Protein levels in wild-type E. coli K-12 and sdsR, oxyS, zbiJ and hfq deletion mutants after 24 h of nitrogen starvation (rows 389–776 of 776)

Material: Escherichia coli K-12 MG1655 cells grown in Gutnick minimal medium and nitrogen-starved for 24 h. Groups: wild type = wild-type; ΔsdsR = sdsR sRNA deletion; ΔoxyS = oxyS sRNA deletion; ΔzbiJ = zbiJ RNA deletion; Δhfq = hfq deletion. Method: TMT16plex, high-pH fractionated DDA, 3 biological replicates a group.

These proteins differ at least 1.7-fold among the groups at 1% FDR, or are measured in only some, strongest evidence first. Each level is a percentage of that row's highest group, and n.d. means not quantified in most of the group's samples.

Symbol	Protein name	wild type	ΔsdsR	ΔoxyS	ΔzbiJ	Δhfq
yqjG	Glutathionyl-hydroquinone reductase YqjG	100	75	99	99	40
recB	RecBCD enzyme subunit RecB	60	46	58	66	100
gcvT	Aminomethyltransferase	78	47	80	80	100
ybdR	Uncharacterized zinc-type alcohol dehydrogenase-like protein YbdR	93	100	92	90	44
adhP	Alcohol dehydrogenase, propanol-preferring	100	63	70	67	28
yfcF	Glutathione S-transferase YfcF	100	83	97	96	47
tnaA	Tryptophanase	48	33	49	56	100
aroF	Phospho-2-dehydro-3-deoxyheptonate aldolase, Tyr-sensitive	80	43	79	79	100
xylF	D-xylose-binding periplasmic protein	54	47	56	56	100
malF	Maltose/maltodextrin transport system permease protein MalF	97	77	100	96	38
ydhJ	Uncharacterized protein YdhJ	41	46	42	40	100
xylB	Xylulose kinase	100	93	98	98	50
secF	Protein translocase subunit SecF	43	54	46	44	100
pdeK	Probable cyclic di-GMP phosphodiesterase PdeK	87	100	86	90	49
pqqL	Probable zinc protease PqqL	49	58	49	51	100
yiiQ	Uncharacterized protein YiiQ	68	100	67	65	43
ftsH	ATP-dependent zinc metalloprotease FtsH	64	100	69	66	43
trpGD	Bifunctional protein TrpGD	43	41	48	48	100
kgtP	Alpha-ketoglutarate permease	27	43	31	31	100
mltB	Membrane-bound lytic murein transglycosylase B	98	94	98	100	45
aspC	Aspartate aminotransferase	46	38	45	46	100
efp	Elongation factor P	100	84	95	99	46
mukB	Chromosome partition protein MukB	40	67	44	43	100
trpE	Anthranilate synthase component 1	45	42	46	47	100
speC	Constitutive ornithine decarboxylase	85	46	85	88	100
ypdB	Transcriptional regulatory protein YpdB	98	94	97	100	48
glyA	Serine hydroxymethyltransferase	82	49	81	81	100
ybhG	UPF0194 membrane protein YbhG	84	100	82	79	48
ypfJ	Uncharacterized protein YpfJ	70	100	68	66	40
pliG	Inhibitor of g-type lysozyme	91	100	86	84	47
guaC	GMP reductase	84	49	86	82	100
yaiI	UPF0178 protein YaiI	56	43	57	55	100
rpoS	RNA polymerase sigma factor RpoS	73	100	71	67	40
glnP	Glutamine transport system permease protein GlnP	47	61	50	50	100
nnr	Bifunctional NAD(P)H-hydrate repair enzyme Nnr	93	87	100	91	40
aldA	Lactaldehyde dehydrogenase	88	44	100	99	75
prpD	2-methylcitrate dehydratase	44	35	46	52	100
yaaA	DNA-binding and peroxide stress resistance protein YaaA	100	37	92	92	95
ybjI	5-amino-6-(5-phospho-D-ribitylamino)uracil phosphatase YbjI	58	39	55	62	100
fepB	Ferric enterobactin-binding periplasmic protein FepB	55	100	51	50	40
yibF	Uncharacterized GST-like protein YibF	98	70	100	96	50
uvrY	Response regulator UvrY	88	100	87	89	49
trpA	Tryptophan synthase alpha chain	49	43	47	47	100
sseA	3-mercaptopyruvate sulfurtransferase	100	55	94	91	48
yaiA	Uncharacterized protein YaiA	89	100	85	85	40
rbsK	Ribokinase	72	44	71	76	100
recA	Protein RecA	54	46	54	56	100
tsx	Nucleoside-specific channel-forming protein Tsx	41	40	44	47	100
ackA	Acetate kinase	56	42	57	57	100
wecC	UDP-N-acetyl-D-mannosamine dehydrogenase	67	49	69	68	100
yfeY	Uncharacterized protein YfeY	49	64	51	52	100
fumC	Fumarate hydratase class II	46	100	46	46	70
pepB	Peptidase B	57	49	57	58	100
ydiY	Uncharacterized protein YdiY	49	45	50	55	100
frsA	Esterase FrsA	74	100	75	75	49
trmD	tRNA (guanine-N(1)-)-methyltransferase	63	37	64	67	100
rihA	Pyrimidine-specific ribonucleoside hydrolase RihA	75	44	82	87	100
yddB	Uncharacterized protein YddB	49	50	49	54	100
deoD	Purine nucleoside phosphorylase DeoD-type	74	43	74	74	100
lipA	Lipoyl synthase	42	100	42	41	42
pdeR	Cyclic di-GMP phosphodiesterase PdeR	95	90	100	95	48
ilvD	Dihydroxy-acid dehydratase	76	47	74	71	100
fiu	Catecholate siderophore receptor Fiu	56	46	56	64	100
otsB	Trehalose-6-phosphate phosphatase	100	95	100	97	51
msrB	Peptide methionine sulfoxide reductase MsrB	97	93	100	93	49
proX	Glycine betaine/proline betaine-binding periplasmic protein	85	100	90	93	44
fklB	FKBP-type 22 kDa peptidyl-prolyl cis-trans isomerase	94	47	88	93	100
yhbS	Uncharacterized N-acetyltransferase YhbS	99	100	97	95	51
yqjC	Protein YqjC	100	88	95	90	40
ybiT	Probable ATP-binding protein YbiT	69	49	68	72	100
napA	Periplasmic nitrate reductase	60	41	43	51	100
trpS	Tryptophan--tRNA ligase	70	49	71	74	100
adhE	Bifunctional aldehyde-alcohol dehydrogenase AdhE	87	100	86	82	51
radA	DNA repair protein RadA	79	50	78	80	100
rna	Ribonuclease I	78	100	78	72	49
lysP	Lysine-specific permease LysP	49	42	51	51	100
nhaB	Na(+)/H(+) antiporter NhaB	52	61	51	53	100
iaaA	Isoaspartyl peptidase	74	50	71	72	100
msrA	Peptide methionine sulfoxide reductase MsrA	100	99	96	96	49
potG	Putrescine transport ATP-binding protein PotG	78	100	80	71	45
ychF	Ribosome-binding ATPase YchF	70	44	73	80	100
mprA	Transcriptional repressor MprA	55	45	53	53	100
rclA	Probable pyridine nucleotide-disulfide oxidoreductase RclA	100	81	98	95	48
tyrB	Aromatic-amino-acid aminotransferase	43	33	42	42	100
yeaD	Putative glucose-6-phosphate 1-epimerase	63	47	63	63	100
yhhX	Uncharacterized oxidoreductase YhhX	87	100	85	81	45
ypeA	Acetyltransferase YpeA	89	50	87	89	100
yjiA	Zinc chaperone YjiA	50	47	51	56	100
yheS	Probable ATP-binding protein YheS	62	51	62	66	100
fruA	PTS system fructose-specific EIIB'BC component	86	100	88	88	47
pyrG	CTP synthase	71	51	72	75	100
chbB	PTS system N,N'-diacetylchitobiose-specific EIIB component	100	41	95	93	42
paaX	Transcriptional repressor PaaX	52	53	52	56	100
rpoN	RNA polymerase sigma-54 factor	89	100	87	90	52
yhhA	Uncharacterized protein YhhA	87	100	78	73	35
dppC	Dipeptide transport system permease protein DppC	49	58	48	55	100
ychO	Uncharacterized protein YchO	96	100	92	91	46
gabD	Succinate-semialdehyde dehydrogenase [NADP(+)] GabD	60	49	62	62	100
darP	Dual-action ribosomal maturation protein DarP	75	100	73	72	50
waaU	Putative lipopolysaccharide heptosyltransferase 4	50	57	51	50	100
ushA	Protein UshA	88	100	87	84	52
bamD	Outer membrane protein assembly factor BamD	55	69	55	51	100
yajQ	Nucleotide-binding protein YajQ	96	100	95	91	50
sucC	Succinate--CoA ligase [ADP-forming] subunit beta	74	42	75	74	100
fliD	Flagellar hook-associated protein 2	53	42	54	56	100
maeA	NAD-dependent malic enzyme	49	56	49	49	100
dmsD	Tat proofreading chaperone DmsD	64	49	67	68	100
borD	Prophage lipoprotein Bor homolog	38	29	35	28	100
csrA	Carbon storage regulator	72	100	69	69	44
apaG	Protein ApaG	100	96	99	97	51
yhjJ	Protein YhjJ	36	39	36	38	100
glmS	Glutamine--fructose-6-phosphate aminotransferase [isomerizing]	72	48	73	75	100
nhaR	Transcriptional activator protein NhaR	99	88	100	98	49
pepT	Peptidase T	97	72	100	97	54
glgP	Glycogen phosphorylase	81	100	87	84	50
yraR	Putative NAD(P)-binding protein YraR	78	100	72	74	43
yicH	AsmA family protein YicH	70	100	70	65	42
yhfG	Uncharacterized protein YhfG	86	70	100	96	39
uxaA	Altronate dehydratase	45	49	48	52	100
ilvI	Acetolactate synthase isozyme 3 large subunit	74	50	77	81	100
yegV	Uncharacterized sugar kinase YegV	62	48	61	63	100
aldB	Aldehyde dehydrogenase B	66	74	100	88	33
ompF	Outer membrane porin F	51	43	50	41	100
yhbW	Luciferase-like monooxygenase	99	64	100	98	46
yigI	Medium/long-chain acyl-CoA thioesterase YigI	85	50	83	87	100
glxK	Glycerate 3-kinase	94	79	100	98	50
wbbK	Putative glycosyltransferase WbbK	51	53	53	54	100
edd	Phosphogluconate dehydratase	58	44	60	62	100
tmk	Thymidylate kinase	68	52	69	70	100
fhlA	Formate hydrogenlyase transcriptional activator FhlA	73	84	100	77	45
yjdC	HTH-type transcriptional regulator YjdC	99	60	100	98	52
bipA	Large ribosomal subunit assembly factor BipA	74	45	73	79	100
ybaK	Cys-tRNA(Pro)/Cys-tRNA(Cys) deacylase YbaK	47	50	48	55	100
melA	Alpha-galactosidase	100	52	93	97	47
pheA	Bifunctional chorismate mutase/prephenate dehydratase	51	49	50	51	100
trpB	Tryptophan synthase beta chain	49	49	50	53	100
gntK	Thermoresistant gluconokinase	47	45	45	48	100
hisI	Histidine biosynthesis bifunctional protein HisIE	71	48	73	71	100
yccU	Uncharacterized protein YccU	84	100	83	76	51
fadB	Fatty acid oxidation complex subunit alpha	86	47	100	92	96
ahpF	Alkyl hydroperoxide reductase subunit F	62	45	59	63	100
pyrF	Orotidine 5'-phosphate decarboxylase	74	51	72	72	100
eptC	Phosphoethanolamine transferase EptC	56	58	57	55	100
yobA	Protein YobA	78	100	75	73	51
plsC	1-acyl-sn-glycerol-3-phosphate acyltransferase	48	63	57	56	100
gloB	Hydroxyacylglutathione hydrolase GloB	95	95	99	100	55
lepA	Elongation factor 4	64	51	64	68	100
yfaY	NMN amidohydrolase-like protein YfaY	58	51	58	64	100
yaeR	Uncharacterized protein YaeR	97	84	98	100	51
sapD	Putrescine export system ATP-binding protein SapD	87	100	85	85	51
cusA	Cation efflux system protein CusA	49	58	47	49	100
rbsB	Ribose import binding protein RbsB	56	58	53	54	100
mukF	Chromosome partition protein MukF	44	72	49	50	100
dacC	D-alanyl-D-alanine carboxypeptidase DacC	75	100	75	72	51
yedP	Mannosyl-3-phosphoglycerate phosphatase	94	100	91	92	52
dcuA	C4-dicarboxylate transporter DcuA	44	57	45	46	100
leuA	2-isopropylmalate synthase	34	70	35	37	100
ada	Bifunctional transcriptional activator/DNA repair enzyme Ada	87	100	91	93	48
puuA	Gamma-glutamylputrescine synthetase PuuA	45	66	45	44	100
btuE	Thioredoxin/glutathione peroxidase BtuE	97	76	95	100	49
rutB	Ureidoacrylate amidohydrolase RutB	37	48	36	45	100
ycjY	Uncharacterized protein YcjY	99	80	100	93	50
nfo	Endonuclease 4	52	100	63	63	99
fadA	3-ketoacyl-CoA thiolase FadA	93	50	99	100	91
dppB	Dipeptide transport system permease protein DppB	47	62	48	49	100
iscA	Iron-binding protein IscA	78	100	72	79	36
argB	Acetylglutamate kinase	76	51	79	76	100
nagK	N-acetyl-D-glucosamine kinase	72	47	75	84	100
yfcZ	UPF0381 protein YfcZ	93	70	100	87	43
prmB	Ribosomal protein uL3 glutamine methyltransferase	78	53	76	76	100
tatD	3'-5' ssDNA/RNA exonuclease TatD	64	50	65	66	100
ydcT	Uncharacterized ABC transporter ATP-binding protein YdcT	62	100	66	61	49
trmA	tRNA/tmRNA (uracil-C(5))-methyltransferase	68	53	68	69	100
patZ	Peptidyl-lysine N-acetyltransferase PatZ	93	55	100	98	67
smrB	Ribosome rescue factor SmrB	66	51	65	66	100
ahpC	Alkyl hydroperoxide reductase C	21	14	21	23	100
baeS	Signal transduction histidine-protein kinase BaeS	83	100	91	80	50
dgcQ	Probable diguanylate cyclase DgcQ	83	100	86	83	55
mdfA	Multidrug transporter MdfA	98	97	100	93	52
cdd	Cytidine deaminase	99	97	100	94	54
rcsB	Transcriptional regulatory protein RcsB	58	54	54	56	100
ybjX	Uncharacterized protein YbjX	45	70	55	54	100
guaB	Inosine-5'-monophosphate dehydrogenase	70	50	70	73	100
erfK	Probable L,D-transpeptidase ErfK/SrfK	87	100	87	80	52
rarA	Replication-associated recombination protein A	67	37	66	70	100
rodZ	Cytoskeleton protein RodZ	64	100	62	62	48
asnS	Asparagine--tRNA ligase	61	51	62	62	100
lsrB	Autoinducer 2-binding protein LsrB	74	100	85	79	44
dnaG	DNA primase	69	45	71	72	100
uspG	Universal stress protein UP12	92	48	100	92	54
tcyL	L-cystine transport system permease protein TcyL	55	60	53	53	100
nfi	Endonuclease V	97	100	97	94	57
hisS	Histidine--tRNA ligase	66	55	67	68	100
rpiB	Ribose-5-phosphate isomerase B	42	67	43	48	100
arnC	Undecaprenyl-phosphate 4-deoxy-4-formamido-L-arabinose transferase	100	86	100	100	47
add	Adenosine deaminase	96	100	94	87	45
ycfP	UPF0227 protein YcfP	98	79	100	97	57
der	GTPase Der	75	50	74	77	100
elbB	Glyoxalase ElbB	67	54	66	68	100
torT	Periplasmic protein TorT	70	100	78	66	39
purF	Amidophosphoribosyltransferase	53	41	54	59	100
diaA	DnaA initiator-associating protein DiaA	68	53	66	61	100
wbbI	Beta-1,6-galactofuranosyltransferase WbbI	55	57	56	57	100
rmf	Ribosome modulation factor	78	100	74	76	52
gsiC	Glutathione transport system permease protein GsiC	56	79	62	62	100
dppF	Dipeptide transport ATP-binding protein DppF	55	73	55	55	100
ygdI	Uncharacterized lipoprotein YgdI	100	79	70	82	36
gstA	Glutathione S-transferase GstA	100	92	98	92	57
galP	Galactose-proton symporter	52	48	50	53	100
mnmG	tRNA uridine 5-carboxymethylaminomethyl modification enzyme MnmG	57	44	57	59	100
tatB	Sec-independent protein translocase protein TatB	41	83	35	34	100
phoA	Alkaline phosphatase	82	100	78	79	54
nudL	Uncharacterized Nudix hydrolase NudL	95	100	91	91	57
ydhS	Uncharacterized protein YdhS	100	90	97	97	51
pqiC	Intermembrane transport lipoprotein PqiC	80	100	79	77	52
ycjW	Uncharacterized HTH-type transcriptional regulator YcjW	52	49	52	53	100
ycbB	Probable L,D-transpeptidase YcbB	97	100	99	95	56
ispA	Farnesyl diphosphate synthase	72	55	70	72	100
ycfH	Uncharacterized metal-dependent hydrolase YcfH	100	82	92	97	57
yeaH	UPF0229 protein YeaH	47	100	50	50	51
suhB	Nus factor SuhB	75	51	75	75	100
hisF	Imidazole glycerol phosphate synthase subunit HisF	76	55	78	76	100
nudK	GDP-mannose pyrophosphatase	79	53	78	83	100
queA	S-adenosylmethionine:tRNA ribosyltransferase-isomerase	73	48	67	82	100
sad	Succinate semialdehyde dehydrogenase [NAD(P)+] Sad	72	53	68	73	100
dps	DNA protection during starvation protein	95	44	100	99	67
pckA	Phosphoenolpyruvate carboxykinase (ATP)	95	54	96	96	100
hisD	Histidinol dehydrogenase	87	57	88	88	100
rnb	Exoribonuclease 2	70	55	74	74	100
patA	Putrescine aminotransferase	50	72	52	55	100
wzzB	Chain length determinant protein	56	64	56	55	100
ybiJ	Uncharacterized protein YbiJ	100	46	97	90	78
minE	Cell division topological specificity factor	74	100	83	78	48
wcaK	Colanic acid biosynthesis protein WcaK	57	48	65	64	100
tdk	Thymidine kinase	93	57	96	95	100
fbp	Fructose-1,6-bisphosphatase class 1	78	55	77	77	100
mdoD	Glucans biosynthesis protein D	59	55	63	64	100
trxC	Thioredoxin 2	100	86	99	94	52
fabF	3-oxoacyl-[acyl-carrier-protein] synthase 2	76	48	76	74	100
nuoB	NADH-quinone oxidoreductase subunit B	91	100	100	99	57
amiB	N-acetylmuramoyl-L-alanine amidase AmiB	60	100	64	60	53
luxS	S-ribosylhomocysteine lyase	100	96	98	96	52
yihI	Der GTPase-activating protein YihI	74	100	73	71	51
modC	Molybdenum import ATP-binding protein ModC	55	54	53	57	100
htpG	Chaperone protein HtpG	76	57	77	76	100
ygaM	Uncharacterized protein YgaM	100	70	85	94	23
dcp	Dipeptidyl carboxypeptidase	83	56	79	80	100
yghJ	Putative lipoprotein AcfD homolog	69	52	64	65	100
rhlB	ATP-dependent RNA helicase RhlB	79	100	80	78	54
rimO	Ribosomal protein uS12 methylthiotransferase RimO	100	55	100	99	85
yeeZ	Protein YeeZ	56	58	56	57	100
yeaG	Serine/threonine kinase YeaG	50	88	51	52	100
arcA	Aerobic respiration control protein ArcA	73	100	77	75	57
flhB	Flagellar biosynthetic protein FlhB	55	54	53	58	100
ddlB	D-alanine--D-alanine ligase B	72	57	70	74	100
dtd	D-aminoacyl-tRNA deacylase	53	56	58	60	100
fecA	Fe(3+) dicitrate transport protein FecA	60	56	56	61	100
ygaP	Thiosulfate sulfurtransferase YgaP	81	100	76	74	45
csdA	Cysteine desulfurase CsdA	84	100	83	82	58
waaJ	Lipopolysaccharide 1,2-glucosyltransferase	71	66	51	56	100
moaE	Molybdopterin synthase catalytic subunit	100	76	96	93	54
ybhA	Pyridoxal phosphate phosphatase YbhA	60	48	62	65	100
dcd	dCTP deaminase	75	55	73	78	100
cysQ	3'(2'),5'-bisphosphate nucleotidase CysQ	69	100	71	68	50
ettA	Energy-dependent translational throttle protein EttA	86	54	80	82	100
ldhA	D-lactate dehydrogenase	100	88	95	91	56
yncE	Uncharacterized protein YncE	67	100	64	63	51
dkgA	Methylglyoxal reductase DkgA	100	71	98	93	43
tonB	Protein TonB	80	100	83	78	54
pgl	6-phosphogluconolactonase	92	89	93	100	53
fadI	3-ketoacyl-CoA thiolase FadI	64	100	66	64	48
sbcB	Exodeoxyribonuclease I	69	57	70	75	100
ampE	Protein AmpE	84	100	85	85	57
mdtB	Multidrug resistance protein MdtB	88	100	89	89	57
uspF	Universal stress protein F	100	56	98	89	51
ydcJ	2-oxoadipate dioxygenase/decarboxylase	96	76	100	100	56
icd	Isocitrate dehydrogenase [NADP]	71	57	70	69	100
patD	Gamma-aminobutyraldehyde dehydrogenase	93	75	97	100	54
gatA	PTS system galactitol-specific EIIA component	100	57	96	98	55
selD	Selenide, water dikinase	76	57	75	74	100
yaeH	UPF0325 protein YaeH	100	79	97	91	54
yniB	Uncharacterized protein YniB	68	100	64	62	52
tyrR	HTH-type transcriptional regulatory protein TyrR	82	100	81	83	55
yajI	Uncharacterized lipoprotein YajI	95	100	95	93	57
curA	NADPH-dependent curcumin reductase	100	71	100	99	53
murJ	Lipid II flippase MurJ	54	64	60	55	100
hpf	Ribosome hibernation promoting factor	69	100	77	71	51
pykF	Pyruvate kinase I	78	100	79	75	51
ybdK	Putative glutamate--cysteine ligase 2	97	78	100	95	52
amiD	N-acetylmuramoyl-L-alanine amidase AmiD	70	100	74	77	52
rep	ATP-dependent DNA helicase Rep	80	54	85	85	100
yccX	Acylphosphatase	93	99	100	95	56
polA	DNA polymerase I	81	100	81	81	57
yegP	UPF0339 protein YegP	100	100	93	92	44
roxA	Ribosomal protein uL16 3-hydroxylase	100	72	94	97	55
panF	Sodium/pantothenate symporter	58	61	54	57	100
rdsA	Ribosomal RNA dihydrouridine synthase	100	79	91	92	51
hybC	Hydrogenase-2 large chain	57	53	55	59	100
gpmA	2,3-bisphosphoglycerate-dependent phosphoglycerate mutase	81	100	81	82	56
dppA	Dipeptide-binding protein	60	85	56	59	100
pstS	Phosphate-binding protein PstS	88	100	82	82	52
yphF	ABC transporter periplasmic-binding protein YphF	43	46	45	46	100
nuoI	NADH-quinone oxidoreductase subunit I	100	93	99	97	55
ftsI	Peptidoglycan D,D-transpeptidase FtsI	57	64	59	62	100
macB	Macrolide export ATP-binding/permease protein MacB	57	100	56	56	75
nudE	ADP compounds hydrolase NudE	82	55	86	90	100
kduD	2-dehydro-3-deoxy-D-gluconate 5-dehydrogenase	55	55	55	64	100
fabY	Probable acyltransferase FabY	56	67	59	57	100
yigL	Pyridoxal phosphate phosphatase YigL	76	52	72	72	100
secY	Protein translocase subunit SecY	64	56	60	61	100
ilvA	L-threonine dehydratase biosynthetic IlvA	73	54	72	73	100
mscL	Large-conductance mechanosensitive channel	100	91	92	98	52
upp	Uracil phosphoribosyltransferase	87	48	86	85	100
yegH	UPF0053 protein YegH	78	100	80	80	56
ydgA	Protein YdgA	76	100	72	74	49
glcG	Protein GlcG	64	51	65	64	100
hemH	Ferrochelatase	76	100	78	78	57
nrdD	Anaerobic ribonucleoside-triphosphate reductase	79	100	82	80	53
ydeN	Uncharacterized sulfatase YdeN	100	85	96	91	57
yjgM	Uncharacterized N-acetyltransferase YjgM	80	100	74	75	47
deaD	ATP-dependent RNA helicase DeaD	55	100	65	60	49
nlpA	Lipoprotein 28	60	57	64	67	100
serB	Phosphoserine phosphatase	76	53	77	74	100
tldD	Metalloprotease TldD	79	100	81	77	55
sodB	Superoxide dismutase [Fe]	58	49	54	56	100
yggN	Uncharacterized protein YggN	65	68	57	58	100
dcuB	Anaerobic C4-dicarboxylate transporter DcuB	84	71	100	89	42
cspA	Cold shock protein CspA	49	100	62	64	57
yjbR	Uncharacterized protein YjbR	87	100	66	74	52
ihfB	Integration host factor subunit beta	94	100	87	90	57
fimA	Type-1 fimbrial protein, A chain	55	74	100	88	38
phoR	Phosphate regulon sensor protein PhoR	78	100	77	79	57
speB	Agmatinase	69	100	68	66	50
mdaB	NADPH:quinone oxidoreductase MdaB	85	58	81	82	100
loiP	Metalloprotease LoiP	67	100	71	68	55
fadH	2,4-dienoyl-CoA reductase [(2E)-enoyl-CoA-producing]	92	52	99	100	98
cysH	Phosphoadenosine 5'-phosphosulfate reductase	99	47	88	100	91
fucO	Lactaldehyde reductase	82	54	80	85	100
xseB	Exodeoxyribonuclease 7 small subunit	67	80	55	59	100
yafJ	Putative glutamine amidotransferase YafJ	72	100	72	73	55
rsfS	Ribosomal silencing factor RsfS	93	92	100	99	56
thiG	Thiazole synthase	56	91	61	62	100
mukE	Chromosome partition protein MukE	55	76	58	56	100
ybhP	Uncharacterized protein YbhP	91	92	100	83	56
rsd	Regulator of sigma D	100	96	61	48	59
fadJ	Fatty acid oxidation complex subunit alpha	73	100	70	69	52
rluA	Dual-specificity RNA pseudouridine synthase RluA	95	92	100	94	56
nemA	N-ethylmaleimide reductase	95	80	100	99	57
bioF	8-amino-7-oxononanoate synthase	38	48	38	40	100
glaH	Glutarate 2-hydroxylase	56	67	68	59	100
relE	mRNA interferase toxin RelE	66	56	69	68	100
paeA	Polyamine export protein	71	100	70	71	52
yihD	Protein YihD	67	49	66	67	100
mgtA	Magnesium-transporting ATPase, P-type 1	77	100	78	77	51
yliI	Aldose sugar dehydrogenase YliI	95	93	96	100	51
rbsR	Ribose operon repressor	70	99	74	100	46
yceB	Uncharacterized lipoprotein YceB	84	100	86	76	57
dusB	tRNA-dihydrouridine synthase B	76	53	77	81	100
ppc	Phosphoenolpyruvate carboxylase	57	67	54	58	100
acs	Acetyl-coenzyme A synthetase	78	52	100	95	56
nadB	L-aspartate oxidase	68	56	68	68	100
nanE	Putative N-acetylmannosamine-6-phosphate 2-epimerase	63	54	60	65	100
mgsA	Methylglyoxal synthase	64	56	82	73	100
yebY	Uncharacterized protein YebY	69	100	68	57	65
ydgJ	Uncharacterized oxidoreductase YdgJ	82	100	82	82	55
tqsA	AI-2 transport protein TqsA	100	72	56	61	54
proP	Proline/betaine transporter	69	100	67	68	58
ydgH	Protein YdgH	73	100	71	71	56
sra	Stationary-phase-induced ribosome-associated protein	99	100	91	89	56
tcyN	L-cystine transport system ATP-binding protein TcyN	46	59	48	47	100
dadA	D-amino acid dehydrogenase	60	100	59	55	59
yciH	Uncharacterized protein YciH	71	54	65	65	100
yojI	ABC transporter ATP-binding/permease protein YojI	63	58	62	65	100
pspA	Phage shock protein A	55	55	52	49	100
phoE	Outer membrane porin PhoE	73	50	53	47	100
rbsD	D-ribose pyranase	67	47	76	66	100
bioA	Adenosylmethionine-8-amino-7-oxononanoate aminotransferase	54	95	56	59	100
dcyD	D-cysteine desulfhydrase	53	63	55	53	100
ypfG	Uncharacterized protein YpfG	51	100	59	54	63
fdhF	Formate dehydrogenase H	100	91	64	71	54
yoaF	Uncharacterized protein YoaF	59	89	61	50	100
yciW	Uncharacterized protein YciW	61	62	56	64	100
creA	Protein CreA	56	74	63	65	100
leuD	3-isopropylmalate dehydratase small subunit	55	100	60	56	48
macA	Macrolide export protein MacA	54	100	61	57	82
rpmC	Large ribosomal subunit protein uL29	72	55	67	64	100
leuC	3-isopropylmalate dehydratase large subunit	58	100	63	57	52
artJ	ABC transporter arginine-binding protein 1	57	65	57	55	100